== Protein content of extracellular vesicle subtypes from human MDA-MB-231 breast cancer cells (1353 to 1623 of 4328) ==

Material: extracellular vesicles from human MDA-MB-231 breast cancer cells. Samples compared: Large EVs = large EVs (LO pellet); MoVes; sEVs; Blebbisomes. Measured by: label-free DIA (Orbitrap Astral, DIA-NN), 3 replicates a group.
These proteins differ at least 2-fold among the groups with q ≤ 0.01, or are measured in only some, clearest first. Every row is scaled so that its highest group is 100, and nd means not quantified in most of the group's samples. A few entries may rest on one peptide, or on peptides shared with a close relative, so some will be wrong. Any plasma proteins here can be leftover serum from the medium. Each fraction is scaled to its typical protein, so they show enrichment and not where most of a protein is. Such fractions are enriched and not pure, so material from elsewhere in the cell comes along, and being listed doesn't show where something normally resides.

Gene	Accession	Name	Large EVs	MoVes	sEVs	Blebbisomes
KEAP1	Q14145	Kelch-like ECH-associated protein 1	43	92	22	100
XRCC5	P13010	X-ray repair cross-complementing protein 5	24	25	100	48
TSPAN4	O14817	Tetraspanin-4	29	14	100	15
PLEKHB2	Q96CS7	Pleckstrin homology domain-containing family B member 2	14	19	100	41
TUBB3	Q13509	Tubulin beta-3 chain	15	43	100	28
DIP2C	Q9Y2E4	Disco-interacting protein 2 homolog C	19	26	100	17
RPS12	P25398	Small ribosomal subunit protein eS12	80	97	25	100
ABHD6	Q9BV23	Monoacylglycerol lipase ABHD6	100	43	8	62
SLC38A2	Q96QD8	Sodium-coupled neutral amino acid symporter 2	36	25	100	45
IWS1	Q96ST2	Protein IWS1 homolog	54	14	100	43
TMEM205	Q6UW68	Transmembrane protein 205	100	84	17	80
LUC7L2	Q9Y383	Putative RNA-binding protein Luc7-like 2	63	22	100	19
CCDC134	Q9H6E4	Coiled-coil domain-containing protein 134	100	87	12	59
LECT2	O14960	Leukocyte cell-derived chemotaxin-2	100	nd	10	nd
NDUFA8	P51970	NADH dehydrogenase [ubiquinone] 1 alpha subcomplex subunit 8	17	73	nd	100
RNMT	O43148	mRNA cap guanine-N(7) methyltransferase	26	12	100	19
TOP2A	P11388	DNA topoisomerase 2-alpha	25	22	100	36
BAX	Q07812	Apoptosis regulator BAX	100	71	23	74
MTDH	Q86UE4	Protein LYRIC	90	100	16	64
LRP10	Q7Z4F1	Low-density lipoprotein receptor-related protein 10	20	36	100	65
FAM241B	Q96D05	Protein FAM241B	100	70	18	64
COPA	P53621	Coatomer subunit alpha	29	40	100	58
TMPPE	Q6ZT21	Transmembrane protein with metallophosphoesterase domain	73	97	15	100
ACTL6A	O96019	Actin-like protein 6A	21	16	100	19
EEF1B2	P24534	Elongation factor 1-beta	100	28	22	39
CBX1	P83916	Chromobox protein homolog 1	100	7	12	11
RTN3	O95197	Reticulon-3	100	76	21	100
UBA2	Q9UBT2	SUMO-activating enzyme subunit 2	100	24	98	19
PSME3	P61289	Proteasome activator complex subunit 3	100	21	81	35
CREBRF	Q8IUR6	CREB3 regulatory factor	100	21	8	24
SCD	O00767	Stearoyl-CoA desaturase	57	47	10	100
LGALS1	P09382	Galectin-1	27	57	20	100
ATP5IF1	Q9UII2	ATPase inhibitor, mitochondrial	7	100	nd	24
PUM1	Q14671	Pumilio homolog 1	16	49	94	100
ZFPL1	O95159	Zinc finger protein-like 1	34	19	100	34
NAP1L4	Q99733	Nucleosome assembly protein 1-like 4	100	25	32	23
HSP90AB4P	Q58FF6	Putative heat shock protein HSP 90-beta 4	100	20	19	30
ABHD4	Q8TB40	(Lyso)-N-acylphosphatidylethanolamine lipase	28	100	21	50
HNRNPC	P07910	Heterogeneous nuclear ribonucleoproteins C1/C2	91	20	100	50
TMEM128	Q5BJH2	Transmembrane protein 128	80	94	17	100
UTP25	Q68CQ4	U3 small nucleolar RNA-associated protein 25 homolog	91	12	100	22
CUTA	O60888	Protein CutA	100	99	24	88
LPGAT1	Q92604	Acyl-CoA:lysophosphatidylglycerol acyltransferase 1	76	49	16	100
B3GALT6	Q96L58	Beta-1,3-galactosyltransferase 6	46	100	14	34
COL6A2	P12110	Collagen alpha-2(VI) chain	29	22	100	12
COA1	Q9GZY4	Cytochrome c oxidase assembly factor 1 homolog	23	100	nd	73
NDUFB9	Q9Y6M9	NADH dehydrogenase [ubiquinone] 1 beta subcomplex subunit 9	26	100	nd	58
ALG10	Q5BKT4	Dol-P-Glc:Glc(2)Man(9)GlcNAc(2)-PP-Dol alpha-1,2-glucosyltransferase	63	100	6	31
API5	Q9BZZ5	Apoptosis inhibitor 5	100	23	76	44
SGPL1	O95470	Sphingosine-1-phosphate lyase 1	52	51	20	100
GRWD1	Q9BQ67	Glutamate-rich WD repeat-containing protein 1	100	21	90	26
NAA15	Q9BXJ9	N-alpha-acetyltransferase 15, NatA auxiliary subunit	29	55	100	68
CAPG	P40121	Macrophage-capping protein	100	51	27	73
MRPS18A	Q9NVS2	Large ribosomal subunit protein mL66	9	100	nd	41
ACSS1	Q9NUB1	Acetyl-coenzyme A synthetase 2-like, mitochondrial	25	100	11	62
AXL	P30530	Tyrosine-protein kinase receptor UFO	25	48	100	69
GPC3	P51654	Glypican-3	100	nd	10	nd
SQSTM1	Q13501	Sequestosome-1	23	62	30	100
GMDS	O60547	GDP-mannose 4,6 dehydratase	15	28	100	23
NCBP2AS2	Q69YL0	Protein NCBP2AS2	10	100	nd	51
ATAD1	Q8NBU5	Outer mitochondrial transmembrane helix translocase	100	73	10	86
QRSL1	Q9H0R6	Glutamyl-tRNA(Gln) amidotransferase subunit A, mitochondrial	34	100	8	42
RHBDD2	Q6NTF9	Rhomboid domain-containing protein 2	48	100	11	28
ESAM	Q96AP7	Endothelial cell-selective adhesion molecule	23	100	46	40
FSTL1	Q12841	Follistatin-related protein 1	91	100	17	36
MTARC2	Q969Z3	Mitochondrial amidoxime reducing component 2	21	100	12	91
KNTC1	P50748	Kinetochore-associated protein 1	25	35	100	54
IER3IP1	Q9Y5U9	Immediate early response 3-interacting protein 1	99	100	17	55
BANF1	O75531	Barrier-to-autointegration factor	21	22	100	23
MRPS21	P82921	Small ribosomal subunit protein bS21m	14	100	nd	47
SLC44A2	Q8IWA5	Choline transporter-like protein 2	66	43	100	27
EXTL3	O43909	Exostosin-like 3	51	100	16	38
LIPA	P38571	Lysosomal acid lipase/cholesteryl ester hydrolase	100	31	25	36
NDST2	P52849	Bifunctional heparan sulfate N-deacetylase/N-sulfotransferase 2	100	35	18	12
POMGNT1	Q8WZA1	Protein O-linked-mannose beta-1,2-N-acetylglucosaminyltransferase 1	50	100	19	23
CERS5	Q8N5B7	Ceramide synthase 5	100	80	nd	11
SEMA3C	Q99985	Semaphorin-3C	32	18	100	17
POLR1B	Q9H9Y6	DNA-directed RNA polymerase I subunit RPA2	47	19	100	19
SELENOI	Q9C0D9	Ethanolaminephosphotransferase 1	100	43	9	76
PDCD5	O14737	Programmed cell death protein 5	100	25	24	26
JPT2	Q9H910	Jupiter microtubule associated homolog 2	nd	nd	100	7
UBE3C	Q15386	Ubiquitin-protein ligase E3C	22	47	100	62
KRI1	Q8N9T8	Protein KRI1 homolog	100	nd	35	5
ABL2	P42684	Tyrosine-protein kinase ABL2	100	15	16	9
DMD	P11532	Dystrophin	100	nd	34	7
ATP1B1	P05026	Sodium/potassium-transporting ATPase subunit beta-1	76	100	25	43
CFB	P00751	Complement factor B	nd	15	100	10
BNIP1	Q12981	Vesicle transport protein SEC20	100	57	16	61
KDSR	Q06136	3-ketodihydrosphingosine reductase	75	100	18	64
ALKBH7	Q9BT30	Alpha-ketoglutarate-dependent dioxygenase alkB homolog 7, mitochondrial	nd	100	9	31
CEMIP2	Q9UHN6	Cell surface hyaluronidase CEMIP2	89	100	27	49
PWP1	Q13610	Periodic tryptophan protein 1 homolog	100	14	31	21
ACO1	P21399	Cytoplasmic aconitate hydratase	19	29	100	25
AIMP2	Q13155	Aminoacyl tRNA synthase complex-interacting multifunctional protein 2	20	39	100	61
PLAAT2	Q9NWW9	Phospholipase A and acyltransferase 2	34	9	100	nd
SPTBN1	Q01082	Spectrin beta chain, non-erythrocytic 1	100	73	29	83
SRSF10	O75494	Serine/arginine-rich splicing factor 10	40	15	100	45
CST6	Q15828	Cystatin-M	100	33	18	13
CCDC80	Q76M96	Coiled-coil domain-containing protein 80	12	14	100	16
SLC9A8	Q9Y2E8	Sodium/hydrogen exchanger 8	49	18	100	49
TNFRSF10D	Q9UBN6	Tumor necrosis factor receptor superfamily member 10D	16	13	100	31
FPGS	Q05932	Folylpolyglutamate synthase, mitochondrial	36	100	16	49
SNX11	Q9Y5W9	Sorting nexin-11	18	21	100	25
RBBP5	Q15291	Retinoblastoma-binding protein 5	100	10	38	18
CD9	P21926	CD9 antigen	40	39	100	21
SPAST	Q9UBP0	Spastin	33	19	100	17
USO1	O60763	General vesicular transport factor p115	100	26	59	26
OLFML2A	Q68BL7	Olfactomedin-like protein 2A	44	17	100	18
ELP1	O95163	Elongator complex protein 1	22	41	100	62
CALCOCO2	Q13137	Calcium-binding and coiled-coil domain-containing protein 2	31	75	25	100
CDK1	P06493	Cyclin-dependent kinase 1	25	48	100	53
TPP2	P29144	Tripeptidyl-peptidase 2	94	85	25	100
PGAP1	Q75T13	GPI inositol-deacylase	100	62	nd	10
TSNAX	Q99598	Translin-associated protein X	100	44	17	56
IGF2R	P11717	Cation-independent mannose-6-phosphate receptor	62	100	28	69
AP2S1	P53680	AP-2 complex subunit sigma	66	100	27	74
CLTCL1	P53675	Clathrin heavy chain 2	100	nd	28	10
MPV17L2	Q567V2	Mpv17-like protein 2	17	100	nd	69
DCTN2	Q13561	Dynactin subunit 2	100	58	23	71
ASS1	P00966	Argininosuccinate synthase	25	35	100	17
RBBP7	Q16576	Histone-binding protein RBBP7	42	22	100	25
YBX3	P16989	Y-box-binding protein 3	81	25	69	100
ARAF	P10398	Serine/threonine-protein kinase A-Raf	19	100	88	74
ADAM15	Q13444	Disintegrin and metalloproteinase domain-containing protein 15	36	100	21	47
PLP2	Q04941	Proteolipid protein 2	71	100	14	52
TRUB2	O95900	Pseudouridylate synthase TRUB2, mitochondrial	39	100	7	63
RETREG3	Q86VR2	Reticulophagy regulator 3	86	65	25	100
NSUN2	Q08J23	RNA cytosine C(5)-methyltransferase NSUN2	21	61	100	56
SARS1	P49591	Serine--tRNA ligase, cytoplasmic	24	29	100	32
SYPL1	Q16563	Synaptophysin-like protein 1	97	100	24	53
ARPC2	O15144	Actin-related protein 2/3 complex subunit 2	100	66	26	69
LARP4B	Q92615	La-related protein 4B	12	34	100	31
CEP55	Q53EZ4	Centrosomal protein of 55 kDa	22	28	100	51
TMEM9	Q9P0T7	Proton-transporting V-type ATPase complex assembly regulator TMEM9	nd	16	100	49
REEP6	Q96HR9	Receptor expression-enhancing protein 6	100	9	24	13
HNRNPM	P52272	Heterogeneous nuclear ribonucleoprotein M	24	40	100	65
SMARCE1	Q969G3	SWI/SNF-related matrix-associated actin-dependent regulator of chromatin subfamily E member 1	31	13	100	22
TUBGCP3	Q96CW5	Gamma-tubulin complex component 3	22	26	100	46
IGFBP7	Q16270	Insulin-like growth factor-binding protein 7	91	100	20	52
SUMO1	P63165	Small ubiquitin-related modifier 1	100	20	25	31
LPL	P06858	Lipoprotein lipase	9	nd	100	nd
HAPLN1	P10915	Hyaluronan and proteoglycan link protein 1	16	7	100	nd
CFL1	P23528	Cofilin-1	100	69	31	78
SMARCA4	P51532	SWI/SNF-related matrix-associated actin-dependent regulator of chromatin subfamily A member 4	23	13	100	24
ISOC1	Q96CN7	Isochorismatase domain-containing protein 1	100	79	22	69
PSMB6	P28072	Proteasome subunit beta type-6	100	55	28	92
AFG2A	Q8NB90	ATPase family gene 2 protein homolog A	19	27	100	29
TGFBR2	P37173	TGF-beta receptor type-2	22	40	100	73
PIEZO1	Q92508	Piezo-type mechanosensitive ion channel component 1	88	100	23	61
IMUP	Q9GZP8	Immortalization up-regulated protein	10	58	100	25
NPM3	O75607	Nucleoplasmin-3	100	13	84	43
SCO1	O75880	Protein SCO1 homolog, mitochondrial	21	100	nd	85
YIF1A	O95070	Protein YIF1A	100	88	22	56
PCYT1A	P49585	Choline-phosphate cytidylyltransferase A	100	19	34	25
EHMT1	Q9H9B1	Histone-lysine N-methyltransferase EHMT1	100	22	18	9
MYH10	P35580	Myosin-10	54	100	25	84
RPA2	P15927	Replication protein A 32 kDa subunit	27	14	100	27
THRAP3	Q9Y2W1	Thyroid hormone receptor-associated protein 3	30	10	100	15
EIF3A	Q14152	Eukaryotic translation initiation factor 3 subunit A	50	29	100	45
VPS4A	Q9UN37	Vacuolar protein sorting-associated protein 4A	27	28	100	24
TMUB2	Q71RG4	Transmembrane and ubiquitin-like domain-containing protein 2	22	100	13	86
FABP1	P07148	Fatty acid-binding protein, liver	100	18	6	9
CD82	P27701	CD82 antigen	47	35	100	25
TP53I3	Q53FA7	Quinone oxidoreductase PIG3	100	72	15	64
CDC25C	P30307	M-phase inducer phosphatase 3	100	53	11	48
DNAJB14	Q8TBM8	DnaJ homolog subfamily B member 14	65	100	9	44
MARCKSL1	P49006	MARCKS-related protein	13	48	100	25
SAMHD1	Q9Y3Z3	Deoxynucleoside triphosphate triphosphohydrolase SAMHD1	17	18	100	22
WDR12	Q9GZL7	Ribosome biogenesis protein WDR12	46	16	100	43
SH3BGRL	O75368	Adapter SH3BGRL	100	45	18	60
FUBP1	Q96AE4	Far upstream element-binding protein 1	51	23	100	41
MRPL24	Q96A35	Large ribosomal subunit protein uL24m	19	100	3	53
NUDT8	Q8WV74	Mitochondrial coenzyme A diphosphatase NUDT8	56	100	9	63
TMT1A	Q9H8H3	Thiol S-methyltransferase TMT1A	100	82	16	87
PPWD1	Q96BP3	Peptidylprolyl isomerase domain and WD repeat-containing protein 1	34	16	100	23
CMIP	Q8IY22	C-Maf-inducing protein	19	35	100	60
UQCRH	P07919	Cytochrome b-c1 complex subunit 6, mitochondrial	20	100	nd	62
SIL1	Q9H173	Nucleotide exchange factor SIL1	50	100	18	44
EIF4A1	P60842	Eukaryotic initiation factor 4A-I	29	45	100	55
SLC39A10	Q9ULF5	Zinc transporter ZIP10	100	25	78	25
NME3	Q13232	Nucleoside diphosphate kinase 3	85	95	17	100
TMEM39B	Q9GZU3	Transmembrane protein 39B	84	100	12	62
DUT	P33316	Deoxyuridine 5'-triphosphate nucleotidohydrolase, mitochondrial	100	62	22	59
PSMB9	P28065	Proteasome subunit beta type-9	79	100	23	78
NONO	Q15233	Non-POU domain-containing octamer-binding protein	20	22	100	39
GOLT1B	Q9Y3E0	Vesicle transport protein GOT1B	52	100	14	51
ARPC4	P59998	Actin-related protein 2/3 complex subunit 4	100	76	29	79
ENG	P17813	Endoglin	100	39	30	21
FXYD5	Q96DB9	FXYD domain-containing ion transport regulator 5	nd	100	11	83
RNF19A	Q9NV58	E3 ubiquitin-protein ligase RNF19A	18	23	100	52
POR	P16435	NADPH--cytochrome P450 reductase	100	49	28	100
SEPTIN11	Q9NVA2	Septin-11	100	41	37	29
NAMPT	P43490	Nicotinamide phosphoribosyltransferase	33	38	100	30
PRDX2	P32119	Peroxiredoxin-2	76	100	24	88
GLG1	Q92896	Golgi apparatus protein 1	45	100	27	42
SLC39A6	Q13433	Zinc transporter ZIP6	100	29	68	24
WWP2	O00308	NEDD4-like E3 ubiquitin-protein ligase WWP2	19	28	100	46
FN3KRP	Q9HA64	Ketosamine-3-kinase	13	22	100	20
DAZAP1	Q96EP5	DAZ-associated protein 1	56	18	100	34
AHCYL1	O43865	S-adenosylhomocysteine hydrolase-like protein 1	28	45	100	77
OCLN	Q16625	Occludin	41	26	100	37
SFPQ	P23246	Splicing factor, proline- and glutamine-rich	31	22	100	46
REEP3	Q6NUK4	Receptor expression-enhancing protein 3	100	70	22	92
ARHGEF1	Q92888	Rho guanine nucleotide exchange factor 1	29	74	100	80
NDUFS5	O43920	NADH dehydrogenase [ubiquinone] iron-sulfur protein 5	23	67	nd	100
PSMB1	P20618	Proteasome subunit beta type-1	100	52	26	82
PSMA7	O14818	Proteasome subunit alpha type-7	100	54	31	74
SRP68	Q9UHB9	Signal recognition particle subunit SRP68	26	32	100	37
ATP6AP1	Q15904	V-type proton ATPase subunit S1	75	100	22	67
COX5A	P20674	Cytochrome c oxidase subunit 5A, mitochondrial	30	100	5	54
POLDIP3	Q9BY77	Polymerase delta-interacting protein 3	nd	39	100	13
NTPCR	Q9BSD7	Cancer-related nucleoside-triphosphatase	13	100	45	61
NAP1L1	P55209	Nucleosome assembly protein 1-like 1	100	36	28	32
GFPT2	O94808	Glutamine--fructose-6-phosphate aminotransferase [isomerizing] 2	19	55	100	51
PRPF40A	O75400	Pre-mRNA-processing factor 40 homolog A	13	11	100	30
ABCF1	Q8NE71	ATP-binding cassette sub-family F member 1	19	38	100	47
PSMD12	O00232	26S proteasome non-ATPase regulatory subunit 12	28	42	100	65
GSR	P00390	Glutathione reductase, mitochondrial	100	96	28	77
PPP1R8	Q12972	Nuclear inhibitor of protein phosphatase 1	nd	9	100	31
ALAD	P13716	Delta-aminolevulinic acid dehydratase	100	48	19	46
HNRNPK	P61978	Heterogeneous nuclear ribonucleoprotein K	31	28	100	46
COG6	Q9Y2V7	Conserved oligomeric Golgi complex subunit 6	nd	18	100	23
FAM171A1	Q5VUB5	Protein FAM171A1	22	22	100	36
MCAM	P43121	Cell surface glycoprotein MUC18	100	30	49	29
DDT	P30046	D-dopachrome decarboxylase	100	65	25	76
SYNGR2	O43760	Synaptogyrin-2	100	81	29	69
PFKL	P17858	ATP-dependent 6-phosphofructokinase, liver type	27	51	100	53
HYOU1	Q9Y4L1	Hypoxia up-regulated protein 1	62	100	29	53
TSPAN6	O43657	Tetraspanin-6	25	37	100	28
HACD2	Q6Y1H2	Very-long-chain (3R)-3-hydroxyacyl-CoA dehydratase 2	58	100	14	62
ALCAM	Q13740	CD166 antigen	86	100	29	91
LEO1	Q8WVC0	RNA polymerase-associated protein LEO1	100	6	94	18
STAM2	O75886	Signal transducing adapter molecule 2	22	36	100	63
MFSD1	Q9H3U5	Lysosomal dipeptide transporter MFSD1	25	26	100	55
LTBP4	Q8N2S1	Latent-transforming growth factor beta-binding protein 4	100	20	64	18
YIPF5	Q969M3	Protein YIPF5	54	100	23	50
UGP2	Q16851	UTP--glucose-1-phosphate uridylyltransferase	100	68	29	67
LRP12	Q9Y561	Low-density lipoprotein receptor-related protein 12	21	43	100	80
METTL9	Q9H1A3	Protein-L-histidine N-pros-methyltransferase	32	100	19	56
PFKP	Q01813	ATP-dependent 6-phosphofructokinase, platelet type	29	64	100	55
ZDHHC5	Q9C0B5	Palmitoyltransferase ZDHHC5	42	32	100	18
ABCC1	P33527	Multidrug resistance-associated protein 1	100	76	31	58
TUBB2A	Q13885	Tubulin beta-2A chain	19	39	100	31
DNMT1	P26358	DNA (cytosine-5)-methyltransferase 1	32	26	100	33
CAP1	Q01518	Adenylyl cyclase-associated protein 1	100	53	28	56
GOLIM4	O00461	Golgi integral membrane protein 4	57	100	25	32
SAA2	P0DJI9	Serum amyloid A-2 protein	55	83	100	16
NDST1	P52848	Bifunctional heparan sulfate N-deacetylase/N-sulfotransferase 1	58	100	23	49
TSPAN2	O60636	Tetraspanin-2	nd	19	100	5
H2AC6	Q93077	Histone H2A type 1-C	42	nd	100	12
FJX1	Q86VR8	Four-jointed box protein 1	60	19	100	18
RPIA	P49247	Ribose-5-phosphate isomerase	76	100	11	70
SRSF9	Q13242	Serine/arginine-rich splicing factor 9	77	21	100	75
PLRG1	O43660	Pleiotropic regulator 1	50	22	100	26
MFN1	Q8IWA4	Mitofusin-1	46	40	11	100
S100A4	P26447	Protein S100-A4	100	34	26	69
IDE	P14735	Insulin-degrading enzyme	100	82	29	66
SGSH	P51688	N-sulphoglucosamine sulphohydrolase	53	100	20	63
TNFAIP2	Q03169	Tumor necrosis factor alpha-induced protein 2	26	94	100	59
ATP1A1	P05023	Sodium/potassium-transporting ATPase subunit alpha-1	100	74	29	58
TRIOBP	Q9H2D6	TRIO and F-actin-binding protein	100	42	56	19
PDS5B	Q9NTI5	Sister chromatid cohesion protein PDS5 homolog B	28	22	100	59
AZGP1	P25311	Zinc-alpha-2-glycoprotein	100	19	9	19
FAM3A	P98173	Protein FAM3A	55	100	18	31
TXNIP	Q9H3M7	Thioredoxin-interacting protein	23	100	63	41
RPS8	P62241	Small ribosomal subunit protein eS8	32	36	100	46
SPRYD3	Q8NCJ5	SPRY domain-containing protein 3	15	54	100	46
RPS11	P62280	Small ribosomal subunit protein uS17	26	39	100	46
GATB	O75879	Glutamyl-tRNA(Gln) amidotransferase subunit B, mitochondrial	28	100	nd	43
EIF4B	P23588	Eukaryotic translation initiation factor 4B	100	27	48	18
SLIT2	O94813	Slit homolog 2 protein	100	15	52	6